## Small-molecule profiles of brown rice grain across nine Oryza sativa cultivars

Dehusked (brown) rice grains from nine cultivars of Oryza sativa were compared. The cultivars come from a world rice diversity collection and include indica types such as Kasalath and IR 58 and japonica types such as Nipponbare. Grains were milled and extracted with methanol, chloroform and water. Small polar and lipophilic metabolites were measured by gas chromatography–time-of-flight mass spectrometry after chemical derivatization. The work was part of an effort to relate grain metabolite levels to starch properties such as the amylose-to-starch ratio.

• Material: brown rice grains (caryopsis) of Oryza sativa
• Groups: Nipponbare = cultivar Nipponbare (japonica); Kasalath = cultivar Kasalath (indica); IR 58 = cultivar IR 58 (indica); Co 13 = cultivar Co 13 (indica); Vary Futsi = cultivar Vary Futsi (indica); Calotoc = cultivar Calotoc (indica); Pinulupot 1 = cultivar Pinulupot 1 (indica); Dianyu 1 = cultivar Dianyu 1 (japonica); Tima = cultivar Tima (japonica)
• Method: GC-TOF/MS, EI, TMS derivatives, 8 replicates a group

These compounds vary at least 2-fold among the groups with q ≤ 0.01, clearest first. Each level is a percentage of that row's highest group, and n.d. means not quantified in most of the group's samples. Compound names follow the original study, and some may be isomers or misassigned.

name	Nipponbare	Kasalath	IR 58	Co 13	Vary Futsi	Calotoc	Pinulupot 1	Dianyu 1	Tima
4-Aminobutyric acid	13	3	15	21	9	100	99	79	37
Citric acid	67	49	77	37	64	18	47	100	37
Nicotinic acid	18	12	15	13	11	10	16	24	100
Alanine	69	11	33	39	40	43	51	100	66
Isocitric acid	75	51	71	35	63	19	38	100	40
Fructose	100	17	26	32	25	26	31	77	63
Galactinol	9	42	23	9	100	30	14	3	<1
Aspartic acid	73	26	44	24	30	48	35	100	34
Lysine	68	27	77	62	29	21	100	79	72
Methionine	49	19	27	32	36	35	100	53	40
Histidine	77	26	38	40	41	27	42	100	59
alpha-Tocopherol	77	5	9	23	100	73	35	91	46
Glycine	63	24	53	42	48	59	49	100	67
Glutamine	94	19	25	29	18	39	41	43	100
Phosphate	59	49	36	53	50	54	100	65	86
N-Acetylglucosamine	68	45	26	70	34	34	100	75	29
Arabinose	54	100	40	29	76	69	47	38	62
Galacturonic acid	77	29	28	28	33	77	37	100	43
Threonine	48	31	30	46	51	39	100	71	90
Sinapic acid	81	19	48	61	54	<1	100	61	49
Isoleucine	45	31	68	44	84	61	68	66	100
Phytol	88	47	94	69	84	41	100	90	78
Ornithine	68	23	50	25	43	42	49	100	75
Malic acid	80	85	99	56	94	63	46	64	100
Homoserine	100	26	33	38	58	78	74	93	78
Sorbitol	27	54	47	29	40	49	100	95	54
Glycerol	42	52	79	53	68	47	67	100	79
beta-Alanine	72	22	47	34	35	65	50	100	73
Glyceric acid	73	35	47	69	44	43	100	92	81
Tryptophan	47	75	48	35	39	36	75	100	54
Fructose 6-phosphate	21	17	25	9	16	57	17	21	100
Shikimic acid	63	100	60	55	36	19	78	60	64
Allantoin	78	35	46	100	69	88	66	89	47
1,3-Diaminopropane	71	34	98	87	31	32	79	89	100
Threonic acid	49	55	29	100	85	70	46	50	70
Fumaric acid	62	100	87	37	88	52	55	99	84
Glycolic acid	68	57	58	55	63	42	45	100	36

The tricarboxylic acid cycle intermediates citric and isocitric acid rise and fall together, highest in Dianyu 1 and lowest in Calotoc. 4-Aminobutyric acid (GABA) is concentrated in Calotoc, Pinulupot 1 and Dianyu 1. The raffinose-pathway intermediate galactinol peaks sharply in Vary Futsi and is barely detected in Tima. Each cultivar's replicates are portions of a single bulked, milled grain sample, so they reflect measurement variation rather than differences between plants or seed lots. Differences between cultivars can include effects of growing conditions as well as genetics.